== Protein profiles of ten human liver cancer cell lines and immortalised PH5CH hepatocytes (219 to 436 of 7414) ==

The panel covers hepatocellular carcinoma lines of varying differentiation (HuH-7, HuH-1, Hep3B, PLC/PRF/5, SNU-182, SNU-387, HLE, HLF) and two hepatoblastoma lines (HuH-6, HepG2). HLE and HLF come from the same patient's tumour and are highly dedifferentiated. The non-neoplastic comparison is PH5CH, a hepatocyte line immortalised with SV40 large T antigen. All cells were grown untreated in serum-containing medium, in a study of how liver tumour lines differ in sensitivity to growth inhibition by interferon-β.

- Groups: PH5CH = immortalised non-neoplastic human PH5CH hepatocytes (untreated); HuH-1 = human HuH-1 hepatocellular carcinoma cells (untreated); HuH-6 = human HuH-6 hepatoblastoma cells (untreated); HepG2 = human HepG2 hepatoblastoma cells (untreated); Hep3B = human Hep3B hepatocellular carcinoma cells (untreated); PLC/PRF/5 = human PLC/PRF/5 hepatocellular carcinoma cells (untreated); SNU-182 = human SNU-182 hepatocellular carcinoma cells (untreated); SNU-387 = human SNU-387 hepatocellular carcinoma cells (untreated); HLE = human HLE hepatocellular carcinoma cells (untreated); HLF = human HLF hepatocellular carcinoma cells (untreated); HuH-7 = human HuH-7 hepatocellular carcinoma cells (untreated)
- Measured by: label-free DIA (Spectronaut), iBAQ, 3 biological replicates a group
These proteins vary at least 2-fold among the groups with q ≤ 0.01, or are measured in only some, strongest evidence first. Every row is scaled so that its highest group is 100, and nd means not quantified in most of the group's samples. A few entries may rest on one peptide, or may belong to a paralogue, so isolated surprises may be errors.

gene_name	PH5CH	HuH-1	HuH-6	HepG2	Hep3B	PLC/PRF/5	SNU-182	SNU-387	HLE	HLF	HuH-7
SEMA4G	nd	9	24	13	13	100	<1	nd	nd	nd	17
DDB2	9	11	100	34	2	2	nd	7	14	12	2
GBA2	nd	30	81	15	48	100	36	7	<1	nd	88
PSMB8	33	16	nd	15	nd	18	nd	100	20	26	<1
SNX18	4	9	7	3	26	7	33	100	6	4	6
APOL2	36	25	3	15	5	7	5	100	40	47	11
RASA1	7	4	3	5	4	5	20	100	11	9	3
PRKAR1B	41	58	28	27	100	7	17	15	nd	nd	2
GGT1	nd	20	100	44	3	47	2	nd	nd	<1	28
TMT1B	<1	50	6	13	24	100	<1	nd	<1	2	18
LHPP	5	12	4	32	42	100	1	52	nd	7	88
FMNL1	15	<1	2	2	<1	3	7	100	<1	<1	<1
CPLX2	nd	100	nd	70	nd	nd	nd	nd	<1	nd	nd
LIN28A	2	1	100	1	<1	<1	23	nd	3	1	2
DUSP23	36	100	nd	2	35	14	65	73	20	nd	nd
CALD1	19	6	20	7	10	7	100	50	5	4	33
SLC26A2	43	nd	100	8	<1	9	16	27	23	19	6
COL3A1	1	<1	<1	<1	<1	<1	100	3	<1	6	<1
KIRREL1	21	1	8	nd	6	<1	35	100	33	26	<1
HLA-A	17	7	2	10	4	17	6	100	7	15	4
KRT19	16	33	100	38	59	20	61	5	8	8	56
SLC67A1	18	100	82	2	15	35	20	51	2	4	4
CYP2S1	25	21	28	12	nd	100	31	25	2	nd	<1
AHNAK	24	21	30	12	10	6	66	100	98	92	26
CSRP2	32	5	38	4	41	27	100	<1	8	7	70
PSAT1	5	16	100	41	44	18	9	17	10	10	29
HID1	27	6	nd	29	60	100	57	nd	nd	nd	1
SRXN1	6	100	29	13	2	6	3	9	8	8	9
ATP7B	3	1	24	59	14	100	<1	nd	16	21	83
CPD	13	17	17	20	41	100	23	5	7	7	47
SDSL	3	14	7	7	8	100	12	11	2	2	4
ENPP1	1	15	nd	74	27	<1	3	7	7	6	100
HMGCS1	17	13	10	15	30	14	12	4	5	5	100
DNAJC6	100	25	nd	nd	<1	nd	15	nd	9	16	nd
CBR3	31	100	9	9	7	41	28	81	25	28	7
RBPMS	18	4	14	11	22	39	1	3	100	52	35
GCH1	nd	19	<1	3	3	100	nd	nd	nd	nd	14
SPDL1	21	16	18	4	6	2	14	35	100	73	16
GSTA2	nd	100	10	nd	nd	nd	nd	nd	nd	nd	<1
SERPINB1	20	59	100	45	79	78	36	77	3	5	53
SLC2A1	9	7	100	84	1	5	8	19	2	6	4
CES2	2	100	15	87	2	9	<1	10	2	<1	<1
MPRIP	24	8	6	6	4	4	100	34	20	26	5
CAVIN3	<1	<1	nd	nd	nd	nd	nd	100	57	51	nd
GPRC5A	35	nd	6	nd	<1	1	10	7	100	60	nd
FBXO2	nd	1	96	100	15	29	83	nd	3	nd	40
CBR1	20	100	8	9	7	40	24	47	20	20	6
PLCB4	14	nd	4	<1	<1	<1	2	nd	100	51	nd
PSPH	25	22	32	44	100	44	6	6	5	6	62
P4HA2	16	4	30	12	7	5	44	100	8	11	23
PC	7	23	7	24	29	16	3	78	3	7	100
GATA6	7	2	100	6	25	nd	12	9	nd	nd	56
LIPC	2	60	nd	17	18	100	nd	nd	nd	<1	39
S100A11	22	33	48	3	3	100	8	33	36	46	16
PPP1R18	54	6	10	5	20	13	30	100	41	43	8
HSPB1	46	25	11	5	27	29	79	100	4	8	6
RB1	65	64	51	51	5	59	54	40	nd	3	100
ITPR3	16	24	32	51	45	49	6	100	13	10	5
PODXL	28	nd	56	<1	nd	3	45	100	2	2	nd
L3HYPDH	23	58	3	12	35	7	77	100	17	19	14
IFI16	10	<1	<1	<1	nd	<1	21	100	16	16	nd
BLVRB	11	64	24	17	15	100	9	52	33	35	6
RUSF1	2	2	7	10	3	12	100	16	9	8	3
UGT2A3	nd	100	nd	50	7	3	nd	nd	nd	nd	<1
CD47	38	9	4	2	38	2	33	100	22	18	11
MYO6	13	57	20	8	31	100	32	2	17	17	35
NHERF1	17	78	37	52	57	69	6	100	12	17	92
C15orf39	21	92	100	86	84	8	47	62	1	1	58
FLNB	39	89	68	50	37	2	100	80	62	37	71
CHKA	25	22	34	50	75	23	4	31	10	8	100
SLC2A8	1	nd	100	16	9	nd	2	nd	<1	<1	16
SPART	94	nd	36	27	36	73	89	2	70	100	1
SLC25A12	77	44	3	99	2	87	100	90	75	62	nd
RASSF2	33	nd	55	5	2	1	22	9	85	100	<1
PLD3	12	7	7	8	67	18	100	13	7	8	35
GLUD1	7	27	15	100	46	24	12	17	8	8	34
ALDH3A2	7	100	12	15	19	9	32	46	5	8	21
STARD13	94	<1	11	11	13	7	3	53	100	93	3
SH3PXD2B	40	3	73	11	11	14	100	2	36	24	25
TSPAN31	28	53	99	9	97	73	85	30	3	6	100
TOM1L2	10	2	3	2	6	2	100	21	18	12	2
DNMT3A	4	6	100	29	29	5	55	1	2	2	30
ARPC1A	33	21	37	24	35	6	61	100	24	26	46
UGDH	5	100	14	56	19	20	5	5	3	5	18
DDAH2	30	22	4	13	100	33	23	69	37	34	39
PKP3	8	<1	100	35	<1	<1	1	5	<1	<1	7
CKAP4	14	7	40	37	36	53	63	100	11	11	88
GDA	3	100	9	nd	24	15	nd	nd	<1	nd	22
KDELR3	15	2	66	50	24	61	27	100	2	2	75
ALDH4A1	8	22	6	100	50	23	5	5	10	8	14
COL12A1	7	1	9	3	4	2	100	74	7	4	2
PRDX4	10	5	22	18	10	57	100	30	21	18	25
ABCD1	13	1	84	100	23	27	29	99	6	14	44
SMTN	57	17	10	3	100	8	8	17	48	61	93
CRTAP	23	16	31	20	7	48	57	100	40	40	17
CSPG4	23	<1	nd	nd	<1	2	100	nd	1	<1	<1
TMSB4X	26	<1	3	nd	6	5	21	100	23	10	2
HNF1A	6	100	89	96	76	60	3	nd	20	18	100
GPT2	6	8	17	100	9	13	2	1	4	3	8
ARHGAP29	32	31	17	5	13	23	22	100	75	76	15
CGNL1	8	8	100	27	62	7	32	2	12	4	51
IL1RAP	9	4	nd	23	71	5	74	91	<1	<1	100
ST3GAL6	4	6	64	33	19	14	22	23	<1	6	100
SORBS2	100	15	<1	95	26	<1	6	34	2	1	nd
COTL1	67	nd	20	17	8	5	100	39	84	82	17
PDZK1	nd	100	35	20	91	35	nd	<1	nd	<1	40
TAGLN2	49	15	15	2	21	14	69	100	26	14	10
CAPG	52	4	19	8	26	<1	28	100	36	18	37
DTNA	9	63	17	79	58	2	5	44	3	3	100
RABEP1	100	4	42	39	78	23	35	66	47	50	56
DPP4	nd	29	60	100	79	1	2	16	nd	nd	39
GAMT	11	49	74	70	54	19	10	3	15	22	100
LIN28B	nd	13	nd	10	13	43	2	nd	16	21	100
GBP1	2	16	<1	2	<1	7	<1	100	4	14	2
MAP2	<1	100	<1	<1	6	<1	<1	22	2	15	1
HDHD3	15	98	100	68	71	84	25	16	7	6	34
SH3BGRL3	28	6	10	3	10	7	21	100	19	18	7
DPYSL2	38	5	15	39	13	<1	22	90	100	44	35
CTSL	14	77	100	40	3	97	47	49	37	25	23
MAP1A	2	nd	28	nd	<1	<1	100	2	4	11	7
COL4A2	71	nd	78	nd	nd	nd	100	27	1	nd	nd
PARP4	23	20	19	19	3	59	18	100	53	52	7
CAVIN2	17	8	nd	16	12	31	6	100	10	7	4
CTH	2	40	46	100	5	88	15	16	5	9	17
IGF2BP1	14	22	75	100	79	35	61	6	30	41	97
KRT8	14	47	78	30	47	34	100	9	15	14	50
TRIM71	nd	14	95	81	38	39	nd	nd	nd	<1	100
OAS3	38	100	16	25	1	45	nd	51	48	91	10
ABCG2	nd	nd	100	1	2	38	nd	1	nd	nd	2
CLIC3	3	2	2	2	7	nd	100	14	nd	<1	4
ZCCHC3	9	12	20	100	33	1	16	7	11	21	32
GPC1	23	42	23	10	12	3	44	100	10	12	<1
CTSH	nd	5	29	100	5	1	15	nd	nd	nd	7
TTYH3	53	nd	12	22	100	<1	20	24	38	46	3
PKP2	16	12	100	27	20	7	14	nd	4	6	22
MAOA	3	85	nd	52	40	100	nd	nd	1	2	30
FAM83G	19	45	35	21	41	7	100	2	2	6	9
AXL	75	<1	1	2	5	4	61	58	100	88	nd
MLKL	53	100	8	30	4	79	19	22	63	66	5
DPP3	18	10	9	18	66	35	16	100	12	13	88
CYP27A1	nd	27	38	100	36	12	nd	11	3	4	18
PPP1R13L	59	8	24	6	39	49	16	100	44	42	7
RND3	100	7	7	<1	53	nd	93	21	nd	<1	36
OGA	70	48	41	22	6	31	64	100	89	91	15
NEXN	36	8	23	2	6	3	63	65	100	56	24
HKDC1	1	56	15	34	16	100	nd	<1	38	21	<1
MET	100	49	5	36	36	63	11	58	88	90	20
ADH1C	<1	100	nd	<1	<1	7	<1	<1	<1	nd	<1
PLLP	nd	16	34	100	nd	61	1	nd	nd	nd	16
PRCP	21	5	36	79	13	100	45	34	38	43	47
DCDC2	25	nd	27	20	100	10	nd	nd	6	3	<1
GATM	nd	100	<1	nd	nd	30	2	nd	<1	<1	39
FKBP9	27	7	18	15	30	51	81	100	22	24	20
GPSM1	69	<1	19	nd	15	1	100	15	3	2	3
ASMTL	13	3	20	33	4	100	14	67	19	19	24
TAP1	28	21	2	26	3	30	3	100	22	34	4
ERMP1	10	32	100	93	66	67	56	29	7	9	57
IQGAP2	<1	69	91	100	65	nd	11	<1	<1	<1	73
SPRY4	12	<1	14	100	2	9	34	17	2	nd	21
HNF4A	<1	52	58	100	56	28	nd	nd	nd	nd	53
TYMP	3	6	nd	8	<1	24	nd	100	1	nd	nd
SYDE1	100	2	nd	<1	2	17	38	30	47	62	4
CEACAM1	nd	13	5	100	27	11	nd	nd	nd	<1	28
LLGL2	18	33	63	72	39	100	38	12	6	2	29
ACBD5	13	48	7	8	9	100	5	38	19	19	25
MAP7	3	2	90	<1	100	1	21	<1	nd	nd	8
MYL9	42	1	12	2	<1	8	7	18	21	100	4
STUB1	62	80	16	31	20	46	5	100	50	59	25
PSME1	40	51	9	97	25	20	5	100	27	29	38
ABR	61	17	22	27	27	23	23	100	50	88	2
HOOK1	1	78	71	90	100	87	82	nd	96	72	82
PEG10	3	6	33	100	27	19	13	2	13	18	39
ARHGDIB	26	nd	4	nd	<1	nd	27	100	7	nd	2
SQSTM1	9	100	36	7	13	76	9	23	9	12	17
SERPINB6	30	35	8	21	36	56	40	100	35	37	11
PDLIM7	27	4	14	12	14	7	100	33	26	43	26
MDP1	28	6	17	65	33	7	40	69	66	78	100
SHROOM2	35	3	9	29	47	4	40	nd	2	1	100
AGRN	12	5	100	42	25	27	49	11	10	12	21
CBS	15	26	62	14	100	52	12	<1	5	10	17
SLC30A5	1	100	<1	2	nd	4	3	5	2	2	nd
SPTBN2	9	65	7	7	100	5	71	2	2	4	100
STXBP2	77	35	72	60	67	53	100	95	nd	7	55
ACAA1	5	55	100	50	37	28	16	23	11	12	77
PIR	20	11	28	12	6	100	18	33	19	25	35
ADGRG6	4	6	5	18	14	6	3	2	3	3	100
ALDH3B1	5	73	5	8	7	4	14	100	2	5	8
PFKM	60	32	37	5	12	100	72	24	44	61	84
AKT3	65	<1	2	1	1	nd	100	79	42	53	2
AMPH	100	5	9	<1	2	9	6	14	4	4	15
CRYBG1	7	5	5	33	37	nd	nd	67	98	100	26
STAT6	60	36	49	48	10	54	3	100	81	69	13
CPQ	11	30	40	100	21	8	59	40	3	4	51
NCAM1	3	67	32	<1	2	2	100	10	3	3	3
MGMT	31	96	100	29	20	23	34	4	18	18	22
DNMBP	40	10	25	8	5	22	15	53	100	73	17
FARP1	9	<1	42	100	57	8	25	28	5	15	19
ADA	18	13	9	8	5	19	28	4	100	96	4
IFI30	12	24	28	48	100	94	nd	8	<1	nd	12
ARID1A	54	4	95	67	75	53	59	46	87	100	81
SERPINB9	36	23	23	17	34	34	1	100	nd	nd	30
PYCARD	27	27	nd	17	10	nd	nd	100	nd	nd	<1
AFAP1	13	nd	nd	50	1	<1	5	2	12	100	1
TMEM181	5	<1	16	99	81	72	100	84	11	21	76
P3H3	18	nd	100	34	2	<1	58	5	<1	nd	3
MPG	71	100	65	88	37	43	7	96	96	92	60
NAV1	30	4	6	3	2	2	65	100	19	49	7
CRKL	13	9	15	15	31	11	100	13	10	12	32
OPTN	32	11	8	3	13	23	13	100	26	26	19
TPM1	35	2	6	3	7	3	100	32	17	11	3
PLOD2	97	4	9	18	16	<1	21	100	40	31	43
PLEC	37	19	21	13	17	11	51	100	60	58	19
CFAP298	49	36	78	51	38	100	23	2	33	45	36
SPINT1	1	nd	100	<1	56	nd	17	nd	nd	nd	6
EPPK1	17	34	100	51	25	nd	69	1	4	4	67
TGFB2	94	6	4	nd	15	nd	100	91	13	13	4
SLC39A14	15	19	17	54	38	30	4	10	35	23	100
MYH11	34	16	31	7	2	22	36	100	21	51	25